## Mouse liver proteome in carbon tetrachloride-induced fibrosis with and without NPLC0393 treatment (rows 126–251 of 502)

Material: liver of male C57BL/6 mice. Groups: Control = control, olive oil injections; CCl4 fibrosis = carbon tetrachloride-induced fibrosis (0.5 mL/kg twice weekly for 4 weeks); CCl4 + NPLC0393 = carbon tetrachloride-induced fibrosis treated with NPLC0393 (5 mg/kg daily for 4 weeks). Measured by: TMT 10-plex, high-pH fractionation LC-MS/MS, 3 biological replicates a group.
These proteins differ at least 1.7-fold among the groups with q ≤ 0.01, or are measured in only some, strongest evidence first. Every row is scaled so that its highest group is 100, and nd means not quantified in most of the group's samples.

gene name	accession	protein	Control	CCl4 fibrosis	CCl4 + NPLC0393
Cyp4v2	Q9DBW0	Cytochrome P450 4V2	100	41	62
Ckap4	Q8BMK4	Cytoskeleton-associated protein 4	42	100	59
Cyp27a1	Q9DBG1	Sterol 26-hydroxylase, mitochondrial	100	42	76
Fkbp7	O54998	Peptidyl-prolyl cis-trans isomerase FKBP7	36	100	43
Nat8f2	Q8CHQ9	N-acetyltransferase family 8 member 2	74	38	100
Nat8f3	Q9JIY8	N-acetyltransferase family 8 member 3	91	35	100
Ca13	Q9D6N1	Carbonic anhydrase 13	38	100	54
Pcna	P17918	Proliferating cell nuclear antigen	34	100	35
Cd14	P10810	Monocyte differentiation antigen CD14	31	100	36
Ces2c	Q91WG0	Acylcarnitine hydrolase	100	30	44
Pros1	Q08761	Vitamin K-dependent protein S	46	100	28
Dhdh	Q9DBB8	Trans-1,2-dihydrobenzene-1,2-diol dehydrogenase	81	39	100
Serpinb8	O08800	Serpin B8	44	100	84
Sh3pxd2b	A2AAY5	SH3 and PX domain-containing protein 2B	37	100	46
H1-5	P43276	Histone H1.5	43	100	73
Ssr1	Q9CY50	Translocon-associated protein subunit alpha	38	33	100
R3hcc1	Q8BSI6	R3H and coiled-coil domain-containing protein 1	100	42	76
Aldh1l2	Q8K009	Mitochondrial 10-formyltetrahydrofolate dehydrogenase	35	100	73
Lactb2	Q99KR3	Endoribonuclease LACTB2	67	39	100
Nes	Q6P5H2	Nestin	43	100	52
S100a4	P07091	Protein S100-A4	45	100	68
Keg1	Q9DCY0	Glycine N-acyltransferase-like protein Keg1	100	41	88
Selenoh	Q3UQA7	Selenoprotein H	44	100	57
Prodh	Q9WU79	Proline dehydrogenase 1, mitochondrial	100	44	77
Fdx1	P46656	Adrenodoxin, mitochondrial	100	45	65
Cyp2c40	P56657	Cytochrome P450 2C40	100	44	67
Arap3	Q8R5G7	Arf-GAP with Rho-GAP domain, ANK repeat and PH domain-containing protein 3	45	32	100
Lamb1	P02469	Laminin subunit beta-1	42	100	74
Lgals1	P16045	Galectin-1	45	100	76
Fn3k	Q9ER35	Fructosamine-3-kinase	100	46	91
Tpm4	Q6IRU2	Tropomyosin alpha-4 chain	45	100	59
Igfbp7	Q61581	Insulin-like growth factor-binding protein 7	45	100	56
H1-1	P43275	Histone H1.1	46	100	67
Itgam	P05555	Integrin alpha-M	45	100	60
Mtco1	P00397	Cytochrome c oxidase subunit 1	60	38	100
Plbd1	Q8VCI0	Phospholipase B-like 1	100	45	68
Cd200r1	Q9ES57	Cell surface glycoprotein CD200 receptor 1	45	100	55
Myadm	O35682	Myeloid-associated differentiation marker	45	100	50
Cenpc	P49452	Centromere protein C	43	100	76
Atp5pb	Q9CQQ7	ATP synthase peripheral stalk subunit b, mitochondrial	55	38	100
Cers6	Q8C172	Ceramide synthase 6	43	100	51
Gpx7	Q99LJ6	Glutathione peroxidase 7	46	100	63
Dynll1	P63168	Dynein light chain 1, cytoplasmic	46	100	52
Myof	Q69ZN7	Myoferlin	43	100	60
Aadat	Q9WVM8	Kynurenine/alpha-aminoadipate aminotransferase, mitochondrial	100	42	64
Efemp2	Q9WVJ9	EGF-containing fibulin-like extracellular matrix protein 2	44	100	47
Gpat3	Q8C0N2	Glycerol-3-phosphate acyltransferase 3	41	100	58
Ctsl	P06797	Procathepsin L	43	100	41
Pck2	Q8BH04	Phosphoenolpyruvate carboxykinase [GTP], mitochondrial	47	100	83
H3c1	P68433	Histone H3.1	39	71	100
Bad	Q61337	Bcl2-associated agonist of cell death	59	38	100
Ugt2a3	Q8BWQ1	UDP-glucuronosyltransferase 2A3	78	40	100
Pola1	P33609	DNA polymerase alpha catalytic subunit	46	100	40
Crip1	P63254	Cysteine-rich protein 1	41	100	59
Hid1	Q8R1F6	Protein HID1	43	100	44
Insig2	Q91WG1	Insulin-induced gene 2 protein	50	39	100
Pdlim7	Q3TJD7	PDZ and LIM domain protein 7	47	100	59
Abhd2	Q9QXM0	Monoacylglycerol lipase ABHD2	37	100	52
Iqgap1	Q9JKF1	Ras GTPase-activating-like protein IQGAP1	47	100	63
Col14a1	Q80X19	Collagen alpha-1(XIV) chain	45	100	73
Tyrobp	O54885	TYRO protein tyrosine kinase-binding protein	39	100	56
Flna	Q8BTM8	Filamin-A	42	100	51
Gfpt2	Q9Z2Z9	Glutamine--fructose-6-phosphate aminotransferase [isomerizing] 2	43	100	74
Phgdh	Q61753	D-3-phosphoglycerate dehydrogenase	47	100	82
Gpcpd1	Q8C0L9	Glycerophosphocholine phosphodiesterase GPCPD1	100	47	68
Emilin1	Q99K41	EMILIN-1	47	100	65
Mdc1	Q5PSV9	Mediator of DNA damage checkpoint protein 1	46	100	44
Tgfb1i1	Q62219	Transforming growth factor beta-1-induced transcript 1 protein	43	100	46
Alox5ap	P30355	Arachidonate 5-lipoxygenase-activating protein	43	100	44
Rftn1	Q6A0D4	Raftlin	48	100	61
Mad2l1	Q9Z1B5	Mitotic spindle assembly checkpoint protein MAD2A	41	100	48
Ntm	Q99PJ0	Neurotrimin	100	47	94
Atp6v1g1	Q9CR51	V-type proton ATPase subunit G 1	45	39	100
Mup3	P04939	Major urinary protein 3	100	38	75
Cyp2c29	Q64458	Cytochrome P450 2C29	100	40	66
Mtco2	P00405	Cytochrome c oxidase subunit 2	62	44	100
Map4k4	P97820	Mitogen-activated protein kinase kinase kinase kinase 4	48	100	59
Hat1	Q8BY71	Histone acetyltransferase type B catalytic subunit	46	100	53
Itga8	A2ARA8	Integrin alpha-8	47	100	53
Pex11a	Q9Z211	Peroxisomal membrane protein 11A	94	41	100
Tlcd2	Q8VC26	TLC domain-containing protein 2	100	43	59
Phlda3	Q9WV95	Pleckstrin homology-like domain family A member 3	48	100	53
Thbd	P15306	Thrombomodulin	47	100	48
Jpt1	P97825	Jupiter microtubule associated homolog 1	49	100	51
Rgn	Q64374	Regucalcin	100	45	73
Rbm3	O89086	RNA-binding protein 3	45	100	36
Plg	P20918	Plasminogen	45	100	36
Alpl	P09242	Alkaline phosphatase, tissue-nonspecific isozyme	50	100	72
Mgst3	Q9CPU4	Glutathione S-transferase 3, mitochondrial	38	51	100
Acsm1	Q91VA0	Acyl-coenzyme A synthetase ACSM1, mitochondrial	100	50	88
Mup20	Q5FW60	Major urinary protein 20	100	43	61
P3h3	Q8CG70	Prolyl 3-hydroxylase 3	47	100	52
Acot2	Q9QYR9	Acyl-coenzyme A thioesterase 2, mitochondrial	42	100	60
Dnajc9	Q91WN1	DnaJ homolog subfamily C member 9	47	100	54
Coro1a	O89053	Coronin-1A	48	100	66
Cyp26a1	O55127	Cytochrome P450 26A1	40	54	100
Nt5e	Q61503	5'-nucleotidase	100	50	66
P4ha1	Q60715	Prolyl 4-hydroxylase subunit alpha-1	49	100	71
Ikbip	Q9DBZ1	Inhibitor of nuclear factor kappa-B kinase-interacting protein	47	100	57
Tmem256	Q5F285	Transmembrane protein 256	63	38	100
Pllp	Q9DCU2	Plasmolipin	60	40	100
Rpl22l1	Q9D7S7	Ribosomal protein eL22-like 1	47	100	60
Ptgr1	Q91YR9	Prostaglandin reductase 1	46	96	100
Bnip3	O55003	BCL2/adenovirus E1B 19 kDa protein-interacting protein 3	46	38	100
Pkm	P52480	Pyruvate kinase PKM	45	100	71
Aebp1	Q640N1	Adipocyte enhancer-binding protein 1	50	100	69
Apoo	Q9DCZ4	MICOS complex subunit Mic26	61	41	100
Anxa2	P07356	Annexin A2	51	100	65
Gramd1b	Q80TI0	Protein Aster-B	53	40	100
Arhgap25	Q8BYW1	Rho GTPase-activating protein 25	48	100	56
Cyp2d9	P11714	Cytochrome P450 2D9	79	42	100
Septin5	Q9Z2Q6	Septin-5	49	100	67
Prg4	Q9JM99	Proteoglycan 4	39	100	42
Csrp1	P97315	Cysteine and glycine-rich protein 1	44	100	51
Olfml3	Q8BK62	Olfactomedin-like protein 3	51	100	67
Cotl1	Q9CQI6	Coactosin-like protein	47	100	57
Ttc39c	Q8VE09	Tetratricopeptide repeat protein 39C	100	49	100
Slc22a1	O08966	Solute carrier family 22 member 1	100	46	83
Sephs2	P97364	Selenide, water dikinase 2	90	51	100
Niban2	Q8R1F1	Protein Niban 2	50	100	60
Sirpa	P97797	Tyrosine-protein phosphatase non-receptor type substrate 1	44	100	54
Lama1	P19137	Laminin subunit alpha-1	50	100	69
Sh3bgrl3	Q91VW3	SH3 domain-binding glutamic acid-rich-like protein 3	50	100	62
Dnmt3a	O88508	DNA (cytosine-5)-methyltransferase 3A	48	100	56
Evl	P70429	Ena/VASP-like protein	48	100	57
Rab31	Q921E2	Ras-related protein Rab-31	48	100	59